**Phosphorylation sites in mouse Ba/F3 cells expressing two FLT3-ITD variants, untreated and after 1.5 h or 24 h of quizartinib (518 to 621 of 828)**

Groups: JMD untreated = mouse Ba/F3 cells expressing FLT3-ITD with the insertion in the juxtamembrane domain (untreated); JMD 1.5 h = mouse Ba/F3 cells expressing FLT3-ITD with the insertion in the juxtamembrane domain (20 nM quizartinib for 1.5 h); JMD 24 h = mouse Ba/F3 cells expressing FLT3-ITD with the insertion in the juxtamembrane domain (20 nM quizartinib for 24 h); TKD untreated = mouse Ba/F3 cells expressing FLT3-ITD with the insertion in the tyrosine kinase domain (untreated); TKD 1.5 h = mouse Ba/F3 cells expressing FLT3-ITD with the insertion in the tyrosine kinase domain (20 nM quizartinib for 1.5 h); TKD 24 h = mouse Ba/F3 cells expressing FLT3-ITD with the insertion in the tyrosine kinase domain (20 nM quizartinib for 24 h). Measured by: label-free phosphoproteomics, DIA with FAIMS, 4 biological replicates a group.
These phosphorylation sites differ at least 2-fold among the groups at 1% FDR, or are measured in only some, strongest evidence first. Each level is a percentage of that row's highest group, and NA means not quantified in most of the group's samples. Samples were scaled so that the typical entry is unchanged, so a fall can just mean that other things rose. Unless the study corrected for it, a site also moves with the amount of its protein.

• Brca1 S1152 and/or S1154 [P48754]; JMD untreated = 97, JMD 1.5 h = 76, JMD 24 h = 29, TKD untreated = 100, TKD 1.5 h = 55, TKD 24 h = 61
• Tcea1 S96 [P10711]; JMD untreated = 32, JMD 1.5 h = 38, JMD 24 h = 100, TKD untreated = 45, TKD 1.5 h = 51, TKD 24 h = 84
• Tmem94 S445 [Q7TSH8]; JMD untreated = 36, JMD 1.5 h = 50, JMD 24 h = 85, TKD untreated = 50, TKD 1.5 h = 61, TKD 24 h = 100
• Tbc1d9b S1155 [Q5SVR0]; JMD untreated = 29, JMD 1.5 h = 100, JMD 24 h = 69, TKD untreated = 35, TKD 1.5 h = 96, TKD 24 h = 38
• Sh3bp5l S30 [Q99LH9]; JMD untreated = 81, JMD 1.5 h = 86, JMD 24 h = 40, TKD untreated = 82, TKD 1.5 h = 100, TKD 24 h = 42
• Rassf2 S145 [Q8BMS9]; JMD untreated = 40, JMD 1.5 h = 32, JMD 24 h = 100, TKD untreated = NA, TKD 1.5 h = NA, TKD 24 h = NA
• Supt3 T282 [Q8BVY4]; JMD untreated = 58, JMD 1.5 h = 38, JMD 24 h = 60, TKD untreated = 88, TKD 1.5 h = 81, TKD 24 h = 100
• Eif4enif1 S373 [Q9EST3]; JMD untreated = 91, JMD 1.5 h = 78, JMD 24 h = 43, TKD untreated = 100, TKD 1.5 h = 52, TKD 24 h = 37
• Glcci1 S98 [Q8K3I9]; JMD untreated = 51, JMD 1.5 h = 31, JMD 24 h = 44, TKD untreated = 86, TKD 1.5 h = 71, TKD 24 h = 100
• Ogfr S403 [Q99PG2]; JMD untreated = 86, JMD 1.5 h = 100, JMD 24 h = 42, TKD untreated = 66, TKD 1.5 h = 86, TKD 24 h = 38
• Rcsd1 S68 [Q3UZA1]; JMD untreated = 100, JMD 1.5 h = 34, JMD 24 h = 55, TKD untreated = 88, TKD 1.5 h = NA, TKD 24 h = 43
• Ubn2 S1091 [Q80WC1]; JMD untreated = 52, JMD 1.5 h = 45, JMD 24 h = 95, TKD untreated = 62, TKD 1.5 h = 42, TKD 24 h = 100
• Uvrag S549 [Q8K245]; JMD untreated = 87, JMD 1.5 h = 100, JMD 24 h = 40, TKD untreated = 63, TKD 1.5 h = 65, TKD 24 h = 38
• Rtn4 S344 [Q99P72]; JMD untreated = 73, JMD 1.5 h = 100, JMD 24 h = 32, TKD untreated = 55, TKD 1.5 h = 61, TKD 24 h = NA
• Atrip S224 [Q8BMG1]; JMD untreated = 100, JMD 1.5 h = 91, JMD 24 h = 36, TKD untreated = 61, TKD 1.5 h = 49, TKD 24 h = 33
• Prpf38b S5 [Q80SY5]; JMD untreated = 61, JMD 1.5 h = 33, JMD 24 h = 93, TKD untreated = 89, TKD 1.5 h = 59, TKD 24 h = 100
• Dock2 S1729 [Q8C3J5]; JMD untreated = 50, JMD 1.5 h = 54, JMD 24 h = 100, TKD untreated = 34, TKD 1.5 h = 34, TKD 24 h = 55
• Clspn S932 [Q80YR7]; JMD untreated = 100, JMD 1.5 h = 65, JMD 24 h = 37, TKD untreated = 67, TKD 1.5 h = 47, TKD 24 h = 32
• Epb41l2 S201 [O70318]; JMD untreated = 55, JMD 1.5 h = 89, JMD 24 h = 100, TKD untreated = 35, TKD 1.5 h = 74, TKD 24 h = 66
• E2f8 S429 [Q58FA4]; JMD untreated = 100, JMD 1.5 h = 94, JMD 24 h = 34, TKD untreated = 65, TKD 1.5 h = 53, TKD 24 h = 37
• Tcp11l2 S55 [Q8K1H7]; JMD untreated = NA, JMD 1.5 h = NA, JMD 24 h = 76, TKD untreated = 31, TKD 1.5 h = 60, TKD 24 h = 100
• Arfgap3 S331 [Q9D8S3]; JMD untreated = 37, JMD 1.5 h = 41, JMD 24 h = 100, TKD untreated = 34, TKD 1.5 h = 36, TKD 24 h = 88
• Eif4g1 S352 [Q6NZJ6]; JMD untreated = NA, JMD 1.5 h = 100, JMD 24 h = 44, TKD untreated = NA, TKD 1.5 h = 64, TKD 24 h = 33
• Ube2o S833 [Q6ZPJ3]; JMD untreated = 75, JMD 1.5 h = 63, JMD 24 h = 36, TKD untreated = 100, TKD 1.5 h = 69, TKD 24 h = 33
• Orc1 S332 [Q9Z1N2]; JMD untreated = 74, JMD 1.5 h = 100, JMD 24 h = 44, TKD untreated = 64, TKD 1.5 h = 65, TKD 24 h = 37
• Cdca2 S758 [Q14B71]; JMD untreated = 100, JMD 1.5 h = 94, JMD 24 h = 42, TKD untreated = 93, TKD 1.5 h = 82, TKD 24 h = 39
• Akap9 S3694 [Q70FJ1]; JMD untreated = 93, JMD 1.5 h = 100, JMD 24 h = 35, TKD untreated = 84, TKD 1.5 h = 91, TKD 24 h = NA
• Stmn1 S38 [P54227]; JMD untreated = 56, JMD 1.5 h = 100, JMD 24 h = 41, TKD untreated = 42, TKD 1.5 h = 70, TKD 24 h = 38
• Atg2b S496 [Q80XK6]; JMD untreated = 100, JMD 1.5 h = 58, JMD 24 h = 44, TKD untreated = 86, TKD 1.5 h = 50, TKD 24 h = 39
• Gpatch4 T138 [Q3TFK5]; JMD untreated = 100, JMD 1.5 h = 37, JMD 24 h = 42, TKD untreated = 79, TKD 1.5 h = 35, TKD 24 h = 43
• Iscu S21 [Q9D7P6]; JMD untreated = 44, JMD 1.5 h = 57, JMD 24 h = 75, TKD untreated = NA, TKD 1.5 h = NA, TKD 24 h = 100
• Pja1 T231 [O55176]; JMD untreated = 100, JMD 1.5 h = 83, JMD 24 h = 49, TKD untreated = 83, TKD 1.5 h = 64, TKD 24 h = 37
• Glcci1 S96 [Q8K3I9]; JMD untreated = 61, JMD 1.5 h = 34, JMD 24 h = 50, TKD untreated = 100, TKD 1.5 h = 86, TKD 24 h = 88
• Dock2 S587 [Q8C3J5]; JMD untreated = 35, JMD 1.5 h = 32, JMD 24 h = 100, TKD untreated = NA, TKD 1.5 h = 52, TKD 24 h = 81
• Kpna2 S62 [P52293]; JMD untreated = 90, JMD 1.5 h = 83, JMD 24 h = 34, TKD untreated = 87, TKD 1.5 h = 100, TKD 24 h = 46
• Atrx S691 [Q61687]; JMD untreated = 73, JMD 1.5 h = 100, JMD 24 h = 31, TKD untreated = 66, TKD 1.5 h = 87, TKD 24 h = NA
• Prp4k S88 [Q61136]; JMD untreated = 47, JMD 1.5 h = 33, JMD 24 h = 100, TKD untreated = 66, TKD 1.5 h = 68, TKD 24 h = 86
• Top2a S4 [Q01320]; JMD untreated = 80, JMD 1.5 h = 97, JMD 24 h = 30, TKD untreated = 68, TKD 1.5 h = 100, TKD 24 h = 33
• Baz1a T1366 and/or S1370 [O88379]; JMD untreated = 100, JMD 1.5 h = 51, JMD 24 h = 39, TKD untreated = 89, TKD 1.5 h = 74, TKD 24 h = 55
• Akap13 S1895 [E9Q394]; JMD untreated = 51, JMD 1.5 h = 36, JMD 24 h = 94, TKD untreated = 76, TKD 1.5 h = 60, TKD 24 h = 100
• Akap8l S284 [Q9R0L7]; JMD untreated = 43, JMD 1.5 h = 76, JMD 24 h = 97, TKD untreated = 52, TKD 1.5 h = 57, TKD 24 h = 100
• Ubap2l S497 [Q80X50]; JMD untreated = 77, JMD 1.5 h = 36, JMD 24 h = 66, TKD untreated = 98, TKD 1.5 h = 100, TKD 24 h = 91
• Ralgapa1 S859 [Q6GYP7]; JMD untreated = 35, JMD 1.5 h = 56, JMD 24 h = 74, TKD untreated = 75, TKD 1.5 h = 85, TKD 24 h = 100
• Rsf1 S386 [E9PWW9]; JMD untreated = 100, JMD 1.5 h = 95, JMD 24 h = 36, TKD untreated = 69, TKD 1.5 h = 79, TKD 24 h = 39
• Ccar2 S568 [Q8VDP4]; JMD untreated = 39, JMD 1.5 h = 64, JMD 24 h = 100, TKD untreated = 38, TKD 1.5 h = 46, TKD 24 h = 90
• Ticrr S919 [Q8BQ33]; JMD untreated = 100, JMD 1.5 h = 94, JMD 24 h = 38, TKD untreated = 81, TKD 1.5 h = 86, TKD 24 h = 36
• Acly S455 [Q91V92]; JMD untreated = 93, JMD 1.5 h = 53, JMD 24 h = NA, TKD untreated = 100, TKD 1.5 h = 56, TKD 24 h = 36
• Sbno1 S212 [Q689Z5]; JMD untreated = 46, JMD 1.5 h = 31, JMD 24 h = 100, TKD untreated = 43, TKD 1.5 h = 44, TKD 24 h = 76
• Ppp1r18 S208 [Q8BQ30]; JMD untreated = 77, JMD 1.5 h = 100, JMD 24 h = 45, TKD untreated = 78, TKD 1.5 h = 62, TKD 24 h = 33
• Lpxn S54 [Q99N69]; JMD untreated = 77, JMD 1.5 h = 64, JMD 24 h = 38, TKD untreated = 100, TKD 1.5 h = 80, TKD 24 h = 42
• Arhgap6 S850 [O54834]; JMD untreated = 41, JMD 1.5 h = 61, JMD 24 h = 100, TKD untreated = 31, TKD 1.5 h = 51, TKD 24 h = 64
• Plekhg3 S76 [Q4VAC9]; JMD untreated = 73, JMD 1.5 h = 100, JMD 24 h = 44, TKD untreated = 63, TKD 1.5 h = 64, TKD 24 h = 37
• Pstpip1 S298 [P97814]; JMD untreated = 77, JMD 1.5 h = 100, JMD 24 h = 50, TKD untreated = 45, TKD 1.5 h = 32, TKD 24 h = NA
• Tlk1 S20 [Q8C0V0]; JMD untreated = 49, JMD 1.5 h = 39, JMD 24 h = 92, TKD untreated = 62, TKD 1.5 h = NA, TKD 24 h = 100
• Nolc1 T594 [E9Q5C9]; JMD untreated = 100, JMD 1.5 h = 79, JMD 24 h = 47, TKD untreated = 62, TKD 1.5 h = 78, TKD 24 h = 39
• Pdxdc1 S736 [Q99K01]; JMD untreated = 62, JMD 1.5 h = 100, JMD 24 h = 63, TKD untreated = 48, TKD 1.5 h = 57, TKD 24 h = 32
• Gabpb2 S218 [P81069]; JMD untreated = 36, JMD 1.5 h = NA, JMD 24 h = 80, TKD untreated = 34, TKD 1.5 h = 36, TKD 24 h = 100
• Rasa3 S833 [Q60790]; JMD untreated = 100, JMD 1.5 h = 96, JMD 24 h = 43, TKD untreated = 79, TKD 1.5 h = 70, TKD 24 h = 39
• Hemgn S463 [Q9ERZ0]; JMD untreated = 34, JMD 1.5 h = 32, JMD 24 h = 100, TKD untreated = 33, TKD 1.5 h = 43, TKD 24 h = 100
• Uvssa S403 [Q9D479]; JMD untreated = 40, JMD 1.5 h = 41, JMD 24 h = 100, TKD untreated = 40, TKD 1.5 h = 52, TKD 24 h = 84
• Slx9 S38 [P58468]; JMD untreated = 100, JMD 1.5 h = 44, JMD 24 h = 45, TKD untreated = 77, TKD 1.5 h = 39, TKD 24 h = 45
• Rsl1d1 T399 [Q8BVY0]; JMD untreated = 89, JMD 1.5 h = 100, JMD 24 h = 41, TKD untreated = 68, TKD 1.5 h = 67, TKD 24 h = 37
• Setd2 S1819 [E9Q5F9]; JMD untreated = 68, JMD 1.5 h = 43, JMD 24 h = 68, TKD untreated = 100, TKD 1.5 h = 67, TKD 24 h = 92
• Snw1 S14 [Q9CSN1]; JMD untreated = 44, JMD 1.5 h = 38, JMD 24 h = 81, TKD untreated = 43, TKD 1.5 h = 42, TKD 24 h = 100
• Eif2d S238 [Q61211]; JMD untreated = 66, JMD 1.5 h = 38, JMD 24 h = 88, TKD untreated = 78, TKD 1.5 h = 37, TKD 24 h = 100
• Larp4b T735 [Q6A0A2]; JMD untreated = 93, JMD 1.5 h = 77, JMD 24 h = 35, TKD untreated = 100, TKD 1.5 h = 92, TKD 24 h = 46
• Brca1 S1297 [P48754]; JMD untreated = 67, JMD 1.5 h = 100, JMD 24 h = 32, TKD untreated = 60, TKD 1.5 h = 74, TKD 24 h = NA
• Nipbl S350 [Q6KCD5]; JMD untreated = 69, JMD 1.5 h = 100, JMD 24 h = 67, TKD untreated = 55, TKD 1.5 h = 78, TKD 24 h = 38
• Runx3 S212 [Q64131]; JMD untreated = 85, JMD 1.5 h = 100, JMD 24 h = 79, TKD untreated = 53, TKD 1.5 h = 43, TKD 24 h = 45
• Ctdp1 S730 [Q7TSG2]; JMD untreated = 47, JMD 1.5 h = 39, JMD 24 h = 100, TKD untreated = 57, TKD 1.5 h = 50, TKD 24 h = 92
• Jun S63 [P05627]; JMD untreated = 100, JMD 1.5 h = 38, JMD 24 h = 52, TKD untreated = 43, TKD 1.5 h = NA, TKD 24 h = NA
• Snx29 S815 [Q9D3S3]; JMD untreated = 39, JMD 1.5 h = 46, JMD 24 h = 78, TKD untreated = 46, TKD 1.5 h = 53, TKD 24 h = 100
• Obi1 S210 [Q8K2Y0]; JMD untreated = 100, JMD 1.5 h = 98, JMD 24 h = 34, TKD untreated = 90, TKD 1.5 h = 89, TKD 24 h = 44
• Csf2rb S778 [P26955]; JMD untreated = 61, JMD 1.5 h = 42, JMD 24 h = 36, TKD untreated = 100, TKD 1.5 h = 76, TKD 24 h = 68
• Tbc1d31 S838 [Q6NXY1]; JMD untreated = 40, JMD 1.5 h = 100, JMD 24 h = 38, TKD untreated = 49, TKD 1.5 h = 55, TKD 24 h = 33
• Sin3a S1113 [Q60520]; JMD untreated = 54, JMD 1.5 h = 72, JMD 24 h = 100, TKD untreated = 50, TKD 1.5 h = 40, TKD 24 h = 88
• Hjurp S567 [Q6PG16]; JMD untreated = 94, JMD 1.5 h = 100, JMD 24 h = 44, TKD untreated = 75, TKD 1.5 h = 77, TKD 24 h = 34
• Cracd S867 [Q5PR69]; JMD untreated = 88, JMD 1.5 h = 100, JMD 24 h = 43, TKD untreated = 80, TKD 1.5 h = 80, TKD 24 h = 52
• Prpf40a S884 [Q9R1C7]; JMD untreated = 43, JMD 1.5 h = 35, JMD 24 h = 75, TKD untreated = 66, TKD 1.5 h = 69, TKD 24 h = 100
• Brwd1 S1751 and/or S1752 [Q921C3]; JMD untreated = 74, JMD 1.5 h = 59, JMD 24 h = 33, TKD untreated = 100, TKD 1.5 h = 91, TKD 24 h = NA
• Q8K039 S150, Uncharacterized protein KIAA1143 homolog; JMD untreated = 47, JMD 1.5 h = 37, JMD 24 h = 62, TKD untreated = 80, TKD 1.5 h = 90, TKD 24 h = 100
• Cdca2 S626 [Q14B71]; JMD untreated = 62, JMD 1.5 h = 100, JMD 24 h = 41, TKD untreated = 56, TKD 1.5 h = 82, TKD 24 h = 38
• Camsap1 S1133 [A2AHC3]; JMD untreated = 100, JMD 1.5 h = 61, JMD 24 h = 40, TKD untreated = 90, TKD 1.5 h = 50, TKD 24 h = NA
• Ccs S267 [Q9WU84]; JMD untreated = 37, JMD 1.5 h = 100, JMD 24 h = 41, TKD untreated = 42, TKD 1.5 h = 95, TKD 24 h = 53
• Med1 S1021 [Q925J9]; JMD untreated = 37, JMD 1.5 h = 35, JMD 24 h = 100, TKD untreated = 43, TKD 1.5 h = 33, TKD 24 h = 93
• Bcl9l S944 [Q67FY2]; JMD untreated = 100, JMD 1.5 h = 33, JMD 24 h = NA, TKD untreated = 88, TKD 1.5 h = NA, TKD 24 h = NA
• Kif20b S1710 [Q80WE4]; JMD untreated = 100, JMD 1.5 h = NA, JMD 24 h = 43, TKD untreated = 71, TKD 1.5 h = 87, TKD 24 h = 37
• Rif1 S1538 [Q6PR54]; JMD untreated = 72, JMD 1.5 h = 100, JMD 24 h = 41, TKD untreated = 78, TKD 1.5 h = 100, TKD 24 h = 36
• Git1 S601 [Q68FF6]; JMD untreated = 93, JMD 1.5 h = 47, JMD 24 h = 57, TKD untreated = 100, TKD 1.5 h = 53, TKD 24 h = 35
• Acap2 S387 [Q6ZQK5]; JMD untreated = 42, JMD 1.5 h = 59, JMD 24 h = 100, TKD untreated = 53, TKD 1.5 h = 76, TKD 24 h = 90
• Mdc1 T1056 [Q5PSV9]; JMD untreated = 40, JMD 1.5 h = 76, JMD 24 h = 100, TKD untreated = 34, TKD 1.5 h = 35, TKD 24 h = 62
• Kif13b S1794 and/or S1795 [E9Q4K7]; JMD untreated = 40, JMD 1.5 h = 77, JMD 24 h = 40, TKD untreated = 45, TKD 1.5 h = 100, TKD 24 h = 44
• Incenp T452 [Q9WU62]; JMD untreated = 78, JMD 1.5 h = 88, JMD 24 h = 35, TKD untreated = 89, TKD 1.5 h = 100, TKD 24 h = 66
• Sash3 S142 [Q8K352]; JMD untreated = 100, JMD 1.5 h = 45, JMD 24 h = 63, TKD untreated = 66, TKD 1.5 h = 47, TKD 24 h = 36
• Helb S1026 [Q6NVF4]; JMD untreated = 100, JMD 1.5 h = 80, JMD 24 h = 33, TKD untreated = 85, TKD 1.5 h = 63, TKD 24 h = 33
• Tpr S1259 [F6ZDS4]; JMD untreated = 84, JMD 1.5 h = 100, JMD 24 h = 40, TKD untreated = 80, TKD 1.5 h = 89, TKD 24 h = 37
• Klc4 S590 [Q9DBS5]; JMD untreated = 45, JMD 1.5 h = 49, JMD 24 h = 100, TKD untreated = 36, TKD 1.5 h = 41, TKD 24 h = 70
• Brca1 T1199 [P48754]; JMD untreated = 89, JMD 1.5 h = 100, JMD 24 h = 37, TKD untreated = 61, TKD 1.5 h = 60, TKD 24 h = 34
• Ptpn12 S734 [P35831]; JMD untreated = 70, JMD 1.5 h = 100, JMD 24 h = 45, TKD untreated = 59, TKD 1.5 h = 74, TKD 24 h = 38
• Ranbp2 S2299 [Q9ERU9]; JMD untreated = 100, JMD 1.5 h = 55, JMD 24 h = 35, TKD untreated = 78, TKD 1.5 h = 64, TKD 24 h = 35
• Incenp T388 [Q9WU62]; JMD untreated = 61, JMD 1.5 h = 100, JMD 24 h = 42, TKD untreated = 42, TKD 1.5 h = 43, TKD 24 h = NA
• Znf106 S878 [O88466]; JMD untreated = 100, JMD 1.5 h = 94, JMD 24 h = 39, TKD untreated = 78, TKD 1.5 h = 76, TKD 24 h = NA
• Aldoa S39 [P05064]; JMD untreated = 50, JMD 1.5 h = 72, JMD 24 h = 100, TKD untreated = 40, TKD 1.5 h = 47, TKD 24 h = 80
• Prrc2b S226 [Q7TPM1]; JMD untreated = 100, JMD 1.5 h = 65, JMD 24 h = 35, TKD untreated = 84, TKD 1.5 h = 71, TKD 24 h = 40